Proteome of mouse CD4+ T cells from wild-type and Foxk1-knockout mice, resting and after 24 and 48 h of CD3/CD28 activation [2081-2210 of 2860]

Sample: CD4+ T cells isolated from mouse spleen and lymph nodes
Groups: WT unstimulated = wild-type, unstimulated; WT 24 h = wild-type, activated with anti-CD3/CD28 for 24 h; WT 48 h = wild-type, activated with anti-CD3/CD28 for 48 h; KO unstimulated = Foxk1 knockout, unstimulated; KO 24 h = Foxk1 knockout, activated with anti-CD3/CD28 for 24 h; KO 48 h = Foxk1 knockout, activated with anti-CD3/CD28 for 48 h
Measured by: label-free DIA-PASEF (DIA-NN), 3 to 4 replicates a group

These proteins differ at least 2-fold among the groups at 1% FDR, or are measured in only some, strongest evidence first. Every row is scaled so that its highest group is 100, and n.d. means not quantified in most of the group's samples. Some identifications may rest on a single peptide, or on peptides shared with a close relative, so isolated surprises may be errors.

Unconventional prefoldin RPB5 interactor (Uri1) [Q3TLD5]: WT unstimulated = 57, WT 24 h = 78, WT 48 h = 98, KO unstimulated = 48, KO 24 h = 75, KO 48 h = 100; Protein disulfide-isomerase A6 (Pdia6) [Q922R8]: WT unstimulated = 49, WT 24 h = 78, WT 48 h = 94, KO unstimulated = 63, KO 24 h = 80, KO 48 h = 100; Ras-related protein Rab-7L1 (Rab29) [Q91YQ1]: WT unstimulated = 83, WT 24 h = 55, WT 48 h = n.d., KO unstimulated = 100, KO 24 h = 67, KO 48 h = 38; Peroxisomal biogenesis factor 19 (Pex19) [Q8VCI5]: WT unstimulated = 39, WT 24 h = 70, WT 48 h = 83, KO unstimulated = 43, KO 24 h = 66, KO 48 h = 100; Ras-related protein Rab-6B (Rab6b) [P61294]: WT unstimulated = 93, WT 24 h = 71, WT 48 h = 40, KO unstimulated = 100, KO 24 h = 63, KO 48 h = 47; Histone acetyltransferase KAT2B (Kat2b) [Q9JHD1]: WT unstimulated = 74, WT 24 h = 48, WT 48 h = 35, KO unstimulated = 100, KO 24 h = 50, KO 48 h = 43; Zinc finger CCHC domain-containing protein 9 (Zcchc9) [Q8R1J3]: WT unstimulated = 50, WT 24 h = 68, WT 48 h = 100, KO unstimulated = 46, KO 24 h = 67, KO 48 h = 88; Lysophospholipid acyltransferase 5 (Lpcat3) [Q91V01]: WT unstimulated = 79, WT 24 h = 58, WT 48 h = 40, KO unstimulated = 100, KO 24 h = 44, KO 48 h = 48; E3 ubiquitin-protein ligase TRAIP (Traip) [Q8VIG6]: WT unstimulated = n.d., WT 24 h = 75, WT 48 h = 100, KO unstimulated = n.d., KO 24 h = 45, KO 48 h = 95; Small nuclear ribonucleoprotein F (Snrpf) [P62307]: WT unstimulated = 34, WT 24 h = 57, WT 48 h = 96, KO unstimulated = 33, KO 24 h = 38, KO 48 h = 100; Translocon-associated protein subunit gamma (Ssr3) [Q9DCF9]: WT unstimulated = 80, WT 24 h = 52, WT 48 h = 31, KO unstimulated = 100, KO 24 h = 48, KO 48 h = 33; Zinc finger protein 706 (Znf706) [Q9D115]: WT unstimulated = 100, WT 24 h = 54, WT 48 h = 60, KO unstimulated = 70, KO 24 h = 25, KO 48 h = 64; Transmembrane and coiled-coil domain-containing protein 6 (Tmco6) [Q8BQX5]: WT unstimulated = 60, WT 24 h = 77, WT 48 h = 100, KO unstimulated = 49, KO 24 h = 71, KO 48 h = 96; Mitochondrial coenzyme A diphosphatase NUDT8 (Nudt8) [Q9CR24]: WT unstimulated = 33, WT 24 h = 68, WT 48 h = 40, KO unstimulated = 100, KO 24 h = 54, KO 48 h = 53; ADP-ribosylation factor 5 (Arf5) [P84084]: WT unstimulated = 100, WT 24 h = 78, WT 48 h = 46, KO unstimulated = 74, KO 24 h = 74, KO 48 h = 50; Voltage-dependent calcium channel subunit alpha-2/delta-1 (Cacna2d1) [O08532]: WT unstimulated = 41, WT 24 h = 32, WT 48 h = n.d., KO unstimulated = 100, KO 24 h = 62, KO 48 h = 27; Alpha-synuclein (Snca) [O55042]: WT unstimulated = 62, WT 24 h = n.d., WT 48 h = n.d., KO unstimulated = 100, KO 24 h = 51, KO 48 h = 25; DNA-binding protein inhibitor ID-3 (Id3) [P41133]: WT unstimulated = n.d., WT 24 h = 77, WT 48 h = 33, KO unstimulated = n.d., KO 24 h = 100, KO 48 h = 68; Oxysterol-binding protein-related protein 5 (Osbpl5) [Q9ER64]: WT unstimulated = 44, WT 24 h = 38, WT 48 h = n.d., KO unstimulated = 100, KO 24 h = 44, KO 48 h = 21; Reticulocalbin-1 (Rcn1) [Q05186]: WT unstimulated = 87, WT 24 h = 70, WT 48 h = 49, KO unstimulated = 100, KO 24 h = 87, KO 48 h = 61; Cathepsin W (Ctsw) [P56203]: WT unstimulated = 80, WT 24 h = 40, WT 48 h = 37, KO unstimulated = 100, KO 24 h = 40, KO 48 h = 37; NADPH oxidase 2 (Cybb) [Q61093]: WT unstimulated = 62, WT 24 h = 29, WT 48 h = n.d., KO unstimulated = 100, KO 24 h = 49, KO 48 h = n.d.; Translational activator of cytochrome c oxidase 1 (Taco1) [Q8K0Z7]: WT unstimulated = 51, WT 24 h = 53, WT 48 h = 100, KO unstimulated = 55, KO 24 h = 45, KO 48 h = 73; Transcription termination factor 3, mitochondrial (Mterf3) [Q8R3J4]: WT unstimulated = 27, WT 24 h = 57, WT 48 h = 100, KO unstimulated = 58, KO 24 h = 69, KO 48 h = 85; Transportin-2 (Tnpo2) [Q99LG2]: WT unstimulated = 58, WT 24 h = 56, WT 48 h = 79, KO unstimulated = 43, KO 24 h = 60, KO 48 h = 100; SWI/SNF-related matrix-associated actin-dependent regulator of chromatin subfamily A containing DEAD/H box 1 (Smarcad1) [Q04692]: WT unstimulated = 49, WT 24 h = 83, WT 48 h = 100, KO unstimulated = 41, KO 24 h = 79, KO 48 h = 93; Zinc finger and BTB domain-containing protein 14 (Zbtb14) [Q08376]: WT unstimulated = 100, WT 24 h = 54, WT 48 h = 51, KO unstimulated = 78, KO 24 h = 47, KO 48 h = 51; Glucose-6-phosphate exchanger SLC37A2 (Slc37a2) [Q9WU81]: WT unstimulated = 58, WT 24 h = 34, WT 48 h = n.d., KO unstimulated = 100, KO 24 h = 49, KO 48 h = n.d.; Integrin alpha-9 (Itga9) [B8JK39]: WT unstimulated = 100, WT 24 h = 28, WT 48 h = n.d., KO unstimulated = 87, KO 24 h = n.d., KO 48 h = n.d.; Mammalian ependymin-related protein 1 (Epdr1) [Q99M71]: WT unstimulated = 58, WT 24 h = n.d., WT 48 h = n.d., KO unstimulated = 100, KO 24 h = 32, KO 48 h = n.d..
Protein unc-93 homolog B1 (Unc93b1) [Q8VCW4]: WT unstimulated = 55, WT 24 h = n.d., WT 48 h = 33, KO unstimulated = 100, KO 24 h = 39, KO 48 h = 38; Methyl-CpG-binding domain protein 1 (Mbd1) [Q9Z2E2]: WT unstimulated = 100, WT 24 h = 52, WT 48 h = 49, KO unstimulated = 95, KO 24 h = 60, KO 48 h = 49; CD27 antigen (Cd27) [P41272]: WT unstimulated = 85, WT 24 h = 85, WT 48 h = 46, KO unstimulated = 74, KO 24 h = 100, KO 48 h = 96; Large ribosomal subunit protein uL24m (Mrpl24) [Q9CQ06]: WT unstimulated = 44, WT 24 h = 75, WT 48 h = 90, KO unstimulated = 44, KO 24 h = 78, KO 48 h = 100; 5'-AMP-activated protein kinase subunit gamma-1 (Prkag1) [O54950]: WT unstimulated = 100, WT 24 h = 80, WT 48 h = 49, KO unstimulated = 88, KO 24 h = 77, KO 48 h = 56; Protein transport protein Sec61 subunit alpha isoform 1 (Sec61a1) [P61620]: WT unstimulated = 100, WT 24 h = 83, WT 48 h = 28, KO unstimulated = 77, KO 24 h = 65, KO 48 h = 57; Semaphorin-7A (Sema7a) [Q9QUR8]: WT unstimulated = n.d., WT 24 h = 100, WT 48 h = 44, KO unstimulated = n.d., KO 24 h = 82, KO 48 h = 50; Ankyrin repeat domain-containing protein 49 (Ankrd49) [Q8VE42]: WT unstimulated = 45, WT 24 h = 64, WT 48 h = 100, KO unstimulated = 43, KO 24 h = 49, KO 48 h = 81; Importin subunit alpha-7 (Kpna6) [O35345]: WT unstimulated = 46, WT 24 h = 75, WT 48 h = 92, KO unstimulated = 40, KO 24 h = 61, KO 48 h = 100; Midnolin (Midn) [Q3TPJ7]: WT unstimulated = 22, WT 24 h = 49, WT 48 h = 100, KO unstimulated = 27, KO 24 h = 70, KO 48 h = 77; Anoctamin-10 (Ano10) [Q8BH79]: WT unstimulated = 81, WT 24 h = 45, WT 48 h = 38, KO unstimulated = 100, KO 24 h = 66, KO 48 h = 40; RIKEN cDNA A430005L14 gene (A430005L14Rik) [E9PUH0]: WT unstimulated = 100, WT 24 h = 59, WT 48 h = 36, KO unstimulated = 72, KO 24 h = 66, KO 48 h = 45; Beta-enolase (Eno3) [P21550]: WT unstimulated = 64, WT 24 h = 47, WT 48 h = 84, KO unstimulated = 94, KO 24 h = 66, KO 48 h = 100; Trans-acting T-cell-specific transcription factor GATA-3 (Gata3) [P23772]: WT unstimulated = 42, WT 24 h = 44, WT 48 h = 100, KO unstimulated = 47, KO 24 h = 45, KO 48 h = 72; Deoxyhypusine synthase (Dhps) [Q3TXU5]: WT unstimulated = 29, WT 24 h = 65, WT 48 h = 100, KO unstimulated = 34, KO 24 h = 63, KO 48 h = 87; E3 ubiquitin-protein ligase E3D (Ube3d) [Q8BX13]: WT unstimulated = 45, WT 24 h = 76, WT 48 h = 86, KO unstimulated = 41, KO 24 h = 69, KO 48 h = 100; Calcipressin-3 (Rcan3) [Q9JKK0]: WT unstimulated = 78, WT 24 h = 75, WT 48 h = 71, KO unstimulated = 27, KO 24 h = 100, KO 48 h = 66; Nucleolar and spindle-associated protein 1 (Nusap1) [Q9ERH4]: WT unstimulated = n.d., WT 24 h = 70, WT 48 h = 91, KO unstimulated = n.d., KO 24 h = 34, KO 48 h = 100; Small ribosomal subunit protein uS10 (Rps20) [P60867]: WT unstimulated = 54, WT 24 h = 85, WT 48 h = 100, KO unstimulated = 49, KO 24 h = 76, KO 48 h = 80; Disheveled-associated activator of morphogenesis 1 (Daam1) [Q8BPM0]: WT unstimulated = 25, WT 24 h = 44, WT 48 h = 100, KO unstimulated = 19, KO 24 h = 29, KO 48 h = 39; Glyoxylate reductase/hydroxypyruvate reductase (Grhpr) [Q91Z53]: WT unstimulated = 100, WT 24 h = 58, WT 48 h = 60, KO unstimulated = 91, KO 24 h = 55, KO 48 h = 47; Ataxin-1-like (Atxn1l) [P0C7T6]: WT unstimulated = 100, WT 24 h = 55, WT 48 h = 42, KO unstimulated = 98, KO 24 h = 63, KO 48 h = 41; Large ribosomal subunit protein mL65 (Mrps30) [Q9D0G0]: WT unstimulated = 48, WT 24 h = 77, WT 48 h = 95, KO unstimulated = 58, KO 24 h = 72, KO 48 h = 100; Centromere protein K (Cenpk) [Q9ESN5]: WT unstimulated = 36, WT 24 h = 54, WT 48 h = 100, KO unstimulated = 50, KO 24 h = 39, KO 48 h = 85; ETS domain-containing protein Elk-3 (Elk3) [P41971]: WT unstimulated = 59, WT 24 h = 82, WT 48 h = 41, KO unstimulated = 100, KO 24 h = 66, KO 48 h = 28; Abasic site processing protein HMCES (Hmces) [Q8R1M0]: WT unstimulated = 48, WT 24 h = 78, WT 48 h = 100, KO unstimulated = 38, KO 24 h = 58, KO 48 h = 75; Four and a half LIM domains protein 2 (Fhl2) [O70433]: WT unstimulated = 66, WT 24 h = 62, WT 48 h = 100, KO unstimulated = 39, KO 24 h = 61, KO 48 h = 82; Histone H2A type 2-C (H2ac20/Hist2h2aa1) [Q64523]: WT unstimulated = 94, WT 24 h = 33, WT 48 h = 23, KO unstimulated = 100, KO 24 h = 32, KO 48 h = 18; Small ribosomal subunit protein eS17 (Rps17) [P63276]: WT unstimulated = 39, WT 24 h = 68, WT 48 h = 100, KO unstimulated = 33, KO 24 h = 40, KO 48 h = 79; Very long chain fatty acid elongase 1 (Elovl1) [Q9JLJ5]: WT unstimulated = 48, WT 24 h = 76, WT 48 h = 100, KO unstimulated = 42, KO 24 h = 49, KO 48 h = 79.
Magnesium-dependent phosphatase 1 (Mdp1) [Q9D967]: WT unstimulated = 100, WT 24 h = 72, WT 48 h = 39, KO unstimulated = 85, KO 24 h = 73, KO 48 h = 53; Programmed cell death protein 1 (Pdcd1) [Q02242]: WT unstimulated = 40, WT 24 h = 93, WT 48 h = 100, KO unstimulated = 51, KO 24 h = 85, KO 48 h = 79; Mitogen-activated protein kinase 11 (Mapk11) [Q9WUI1]: WT unstimulated = 34, WT 24 h = 97, WT 48 h = 91, KO unstimulated = n.d., KO 24 h = 98, KO 48 h = 100; Ubiquitin carboxyl-terminal hydrolase 3 (Usp3) [Q91W36]: WT unstimulated = 100, WT 24 h = 58, WT 48 h = 49, KO unstimulated = 81, KO 24 h = 60, KO 48 h = 42; H/ACA ribonucleoprotein complex non-core subunit NAF1 (Naf1) [Q3UMQ8]: WT unstimulated = 31, WT 24 h = 65, WT 48 h = 100, KO unstimulated = n.d., KO 24 h = 66, KO 48 h = 85; Eukaryotic initiation factor 4A-II (Eif4a2) [P10630]: WT unstimulated = 91, WT 24 h = 55, WT 48 h = 33, KO unstimulated = 100, KO 24 h = 58, KO 48 h = 31; DNA replication complex GINS protein PSF2 (Gins2) [Q9D600]: WT unstimulated = 37, WT 24 h = 82, WT 48 h = 100, KO unstimulated = 31, KO 24 h = 64, KO 48 h = 97; Large ribosomal subunit protein eL30 (Rpl30) [P62889]: WT unstimulated = 66, WT 24 h = 91, WT 48 h = 100, KO unstimulated = 42, KO 24 h = 68, KO 48 h = 92; Catenin delta-1 (Ctnnd1) [P30999]: WT unstimulated = 85, WT 24 h = 48, WT 48 h = 42, KO unstimulated = 100, KO 24 h = 67, KO 48 h = 42; Ceramide synthase 4 (Cers4) [Q9D6J1]: WT unstimulated = 100, WT 24 h = 67, WT 48 h = 30, KO unstimulated = 90, KO 24 h = 69, KO 48 h = 49; Cytochrome c oxidase subunit 6B1 (Cox6b1) [P56391]: WT unstimulated = 72, WT 24 h = 65, WT 48 h = 48, KO unstimulated = 100, KO 24 h = 72, KO 48 h = 52; Myotilin (Myot) [Q9JIF9]: WT unstimulated = 43, WT 24 h = 12, WT 48 h = n.d., KO unstimulated = 100, KO 24 h = 36, KO 48 h = 23; DDB1- and CUL4-associated factor 11 (Dcaf11) [Q91VU6]: WT unstimulated = 100, WT 24 h = 54, WT 48 h = 50, KO unstimulated = 93, KO 24 h = 68, KO 48 h = 49; Transmembrane protein 115 (Tmem115) [Q9WUH1]: WT unstimulated = 33, WT 24 h = 63, WT 48 h = 81, KO unstimulated = 29, KO 24 h = 84, KO 48 h = 100; Dual specificity protein kinase TTK (Ttk) [P35761]: WT unstimulated = 42, WT 24 h = 53, WT 48 h = 100, KO unstimulated = n.d., KO 24 h = 36, KO 48 h = 86; Large ribosomal subunit protein uL10 (Rplp0) [P14869]: WT unstimulated = 53, WT 24 h = 100, WT 48 h = 73, KO unstimulated = 47, KO 24 h = 89, KO 48 h = 84; Carnosine N-methyltransferase (Carnmt1) [Q80UY1]: WT unstimulated = 62, WT 24 h = 80, WT 48 h = 81, KO unstimulated = 45, KO 24 h = 76, KO 48 h = 100; Protoporphyrinogen oxidase (Ppox) [P51175]: WT unstimulated = 100, WT 24 h = 69, WT 48 h = 49, KO unstimulated = 84, KO 24 h = 75, KO 48 h = 49; Predicted gene 8229 (Gm8229) [K7N749]: WT unstimulated = n.d., WT 24 h = 56, WT 48 h = 28, KO unstimulated = n.d., KO 24 h = 100, KO 48 h = 34; N-acetylglucosamine-1-phosphotransferase subunit gamma (Gnptg) [Q6S5C2]: WT unstimulated = 34, WT 24 h = 54, WT 48 h = 72, KO unstimulated = 42, KO 24 h = 83, KO 48 h = 100; Cytochrome c oxidase assembly factor 7 (Coa7) [Q921H9]: WT unstimulated = 66, WT 24 h = 84, WT 48 h = 100, KO unstimulated = 43, KO 24 h = 80, KO 48 h = 91; Small ribosomal subunit protein uS19 (Rps15) [P62843]: WT unstimulated = 38, WT 24 h = 57, WT 48 h = 100, KO unstimulated = 28, KO 24 h = 50, KO 48 h = 88; Cathepsin G (Ctsg) [P28293]: WT unstimulated = 62, WT 24 h = n.d., WT 48 h = n.d., KO unstimulated = 100, KO 24 h = 29, KO 48 h = n.d.; dCTP pyrophosphatase 1 (Dctpp1) [Q9QY93]: WT unstimulated = 47, WT 24 h = 69, WT 48 h = 100, KO unstimulated = 42, KO 24 h = 67, KO 48 h = 92; Transmembrane protein 120A (Tmem120a) [Q8C1E7]: WT unstimulated = 81, WT 24 h = 43, WT 48 h = 41, KO unstimulated = 100, KO 24 h = 46, KO 48 h = 36; Very-long-chain (3R)-3-hydroxyacyl-CoA dehydratase 1 (Hacd1) [Q9QY80]: WT unstimulated = 50, WT 24 h = n.d., WT 48 h = n.d., KO unstimulated = 100, KO 24 h = 68, KO 48 h = 20; Small ribosomal subunit protein mS27 (Mrps27) [Q8BK72]: WT unstimulated = 47, WT 24 h = 77, WT 48 h = 100, KO unstimulated = 56, KO 24 h = 73, KO 48 h = 89; Uroporphyrinogen-III synthase (Uros) [P51163]: WT unstimulated = 100, WT 24 h = 72, WT 48 h = 44, KO unstimulated = 95, KO 24 h = 81, KO 48 h = 54; PHD and RING finger domain-containing protein 1 (Phrf1) [A6H619]: WT unstimulated = 98, WT 24 h = 71, WT 48 h = 49, KO unstimulated = 100, KO 24 h = 71, KO 48 h = 54; Proline-rich protein 11 (Prr11) [Q8BHE0]: WT unstimulated = n.d., WT 24 h = 38, WT 48 h = 92, KO unstimulated = n.d., KO 24 h = 34, KO 48 h = 100.
Mitochondrial import receptor subunit TOM6 homolog (Tomm6) [Q9CQN3]: WT unstimulated = 35, WT 24 h = 59, WT 48 h = 83, KO unstimulated = 69, KO 24 h = 47, KO 48 h = 100; Eukaryotic translation initiation factor 3 subunit H (Eif3h) [Q91WK2]: WT unstimulated = 61, WT 24 h = 100, WT 48 h = 94, KO unstimulated = 47, KO 24 h = 91, KO 48 h = 95; Stathmin (Stmn1) [P54227]: WT unstimulated = 49, WT 24 h = 62, WT 48 h = 69, KO unstimulated = 62, KO 24 h = 65, KO 48 h = 100; Serine/threonine-protein kinase 38-like (Stk38l) [Q7TSE6]: WT unstimulated = 41, WT 24 h = 77, WT 48 h = 90, KO unstimulated = 67, KO 24 h = 80, KO 48 h = 100; Ras-related protein Rab-39A (Rab39a) [Q8BHD0]: WT unstimulated = 25, WT 24 h = 73, WT 48 h = 74, KO unstimulated = 32, KO 24 h = 73, KO 48 h = 100; Inorganic pyrophosphatase 2, mitochondrial (Ppa2) [Q91VM9]: WT unstimulated = 83, WT 24 h = 69, WT 48 h = 49, KO unstimulated = 100, KO 24 h = 76, KO 48 h = 64; Transcription factor Sp2 (Sp2) [Q9D2H6]: WT unstimulated = 100, WT 24 h = 57, WT 48 h = 49, KO unstimulated = 94, KO 24 h = 66, KO 48 h = 46; Torsin-2A (Tor2a) [Q8R1J9]: WT unstimulated = 30, WT 24 h = 72, WT 48 h = 82, KO unstimulated = 52, KO 24 h = 100, KO 48 h = 71; Dolichyl-diphosphooligosaccharide--protein glycosyltransferase subunit TMEM258 (Tmem258) [P61166]: WT unstimulated = 100, WT 24 h = 45, WT 48 h = 20, KO unstimulated = 62, KO 24 h = 32, KO 48 h = 38; Perforin-1 (Prf1) [P10820]: WT unstimulated = 45, WT 24 h = n.d., WT 48 h = n.d., KO unstimulated = 100, KO 24 h = 30, KO 48 h = 29; E3 ubiquitin-protein ligase SH3RF1 (Sh3rf1) [Q69ZI1]: WT unstimulated = 38, WT 24 h = 97, WT 48 h = 94, KO unstimulated = 65, KO 24 h = 100, KO 48 h = 80; Protein IMPACT (Impact) [O55091]: WT unstimulated = 42, WT 24 h = 64, WT 48 h = 100, KO unstimulated = 42, KO 24 h = 76, KO 48 h = 87; rRNA methyltransferase 3, mitochondrial (Mrm3) [Q5ND52]: WT unstimulated = 48, WT 24 h = 94, WT 48 h = 98, KO unstimulated = 58, KO 24 h = 79, KO 48 h = 100; Caveolin-1 (Cav1) [P49817]: WT unstimulated = 83, WT 24 h = 31, WT 48 h = n.d., KO unstimulated = 100, KO 24 h = 60, KO 48 h = n.d.; Adenosine 5'-monophosphoramidase HINT1 (Hint1) [P70349]: WT unstimulated = 62, WT 24 h = 64, WT 48 h = 82, KO unstimulated = 43, KO 24 h = 54, KO 48 h = 100; Voltage-gated hydrogen channel 1 (Hvcn1) [Q3U2S8]: WT unstimulated = 100, WT 24 h = 33, WT 48 h = 41, KO unstimulated = 95, KO 24 h = 39, KO 48 h = 28; Large ribosomal subunit protein bL20m (Mrpl20) [Q9CQL4]: WT unstimulated = 37, WT 24 h = 94, WT 48 h = 91, KO unstimulated = 49, KO 24 h = 95, KO 48 h = 100; Sarcoplasmic/endoplasmic reticulum calcium ATPase regulator ARLN (Arln) [Q99M08]: WT unstimulated = 36, WT 24 h = 49, WT 48 h = 100, KO unstimulated = 29, KO 24 h = 30, KO 48 h = 74; Deformed epidermal autoregulatory factor 1 homolog (Deaf1) [Q9Z1T5]: WT unstimulated = 92, WT 24 h = 55, WT 48 h = 42, KO unstimulated = 100, KO 24 h = 54, KO 48 h = 44; Phosphatase and actin regulator (Phactr2) [F7D4H5]: WT unstimulated = 38, WT 24 h = 100, WT 48 h = 87, KO unstimulated = n.d., KO 24 h = 89, KO 48 h = 85; Coronin-2A (Coro2a) [Q8C0P5]: WT unstimulated = 73, WT 24 h = 60, WT 48 h = 41, KO unstimulated = 93, KO 24 h = 56, KO 48 h = 100; CMP-N-acetylneuraminate-beta-galactosamide-alpha-2,3-sialyltransferase 4 (St3gal4) [Q91Y74]: WT unstimulated = 44, WT 24 h = 99, WT 48 h = 100, KO unstimulated = 41, KO 24 h = 83, KO 48 h = 89; Mitofusin-2 (Mfn2) [Q80U63]: WT unstimulated = 100, WT 24 h = 75, WT 48 h = 49, KO unstimulated = 89, KO 24 h = 81, KO 48 h = 60; Interleukin-4 receptor subunit alpha (Il4r) [P16382]: WT unstimulated = 37, WT 24 h = 52, WT 48 h = 100, KO unstimulated = n.d., KO 24 h = 56, KO 48 h = 84; Immunoglobulin heavy variable 7-3 (Ighv7-3) [A0A075B5R2]: WT unstimulated = 100, WT 24 h = 68, WT 48 h = 21, KO unstimulated = 88, KO 24 h = 84, KO 48 h = n.d.; Ras-related protein Rab-11B (Rab11b) [P46638]: WT unstimulated = 94, WT 24 h = 89, WT 48 h = 41, KO unstimulated = 100, KO 24 h = 87, KO 48 h = 61; Large ribosomal subunit protein eL14 (Rpl14) [Q9CR57]: WT unstimulated = 46, WT 24 h = 98, WT 48 h = 90, KO unstimulated = 42, KO 24 h = 67, KO 48 h = 100; Lysophosphatidylcholine acyltransferase 2 (Lpcat2) [Q8BYI6]: WT unstimulated = 50, WT 24 h = n.d., WT 48 h = n.d., KO unstimulated = 100, KO 24 h = 24, KO 48 h = n.d.; Short/branched chain specific acyl-CoA dehydrogenase, mitochondrial (Acadsb) [Q9DBL1]: WT unstimulated = 91, WT 24 h = 47, WT 48 h = 36, KO unstimulated = 100, KO 24 h = 57, KO 48 h = 37; Serine/threonine-protein kinase PAK 1 (Pak1) [O88643]: WT unstimulated = 54, WT 24 h = 39, WT 48 h = 46, KO unstimulated = 100, KO 24 h = 39, KO 48 h = 33.
Zinc finger protein 266 (Zfp266) [E9Q2S7]: WT unstimulated = 46, WT 24 h = 75, WT 48 h = 100, KO unstimulated = 51, KO 24 h = 67, KO 48 h = 86; Neudesin (Nenf) [Q9CQ45]: WT unstimulated = 45, WT 24 h = 74, WT 48 h = 73, KO unstimulated = 55, KO 24 h = 92, KO 48 h = 100; E3 ubiquitin-protein ligase RNF146 (Rnf146) [Q9CZW6]: WT unstimulated = 100, WT 24 h = 53, WT 48 h = 47, KO unstimulated = 73, KO 24 h = 38, KO 48 h = 44; MAGUK p55 subfamily member 7 (Mpp7) [Q8BVD5]: WT unstimulated = 45, WT 24 h = 62, WT 48 h = 100, KO unstimulated = 46, KO 24 h = 64, KO 48 h = 94; Deoxynucleotidyltransferase terminal-interacting protein 1 (Dnttip1) [Q99LB0]: WT unstimulated = 78, WT 24 h = 57, WT 48 h = 39, KO unstimulated = 100, KO 24 h = 62, KO 48 h = 46; Integrin beta-4 (Itgb4) [A2A863]: WT unstimulated = 100, WT 24 h = 62, WT 48 h = 39, KO unstimulated = 92, KO 24 h = 63, KO 48 h = 50; Isochorismatase domain-containing protein 2B (Isoc2b) [Q9DCC7]: WT unstimulated = 52, WT 24 h = 49, WT 48 h = 34, KO unstimulated = 100, KO 24 h = 48, KO 48 h = 54; Peroxisomal leader peptide-processing protease (Tysnd1) [Q9DBA6]: WT unstimulated = 40, WT 24 h = 91, WT 48 h = 92, KO unstimulated = 40, KO 24 h = 87, KO 48 h = 100; Immunoglobulin kappa chain variable 5-43 (Igkv5-43) [A0A0B4J1J2]: WT unstimulated = 100, WT 24 h = 42, WT 48 h = n.d., KO unstimulated = 95, KO 24 h = 38, KO 48 h = n.d.; Calcitonin gene-related peptide type 1 receptor (Calcrl) [Q9R1W5]: WT unstimulated = 75, WT 24 h = 34, WT 48 h = 100, KO unstimulated = 53, KO 24 h = 33, KO 48 h = 37.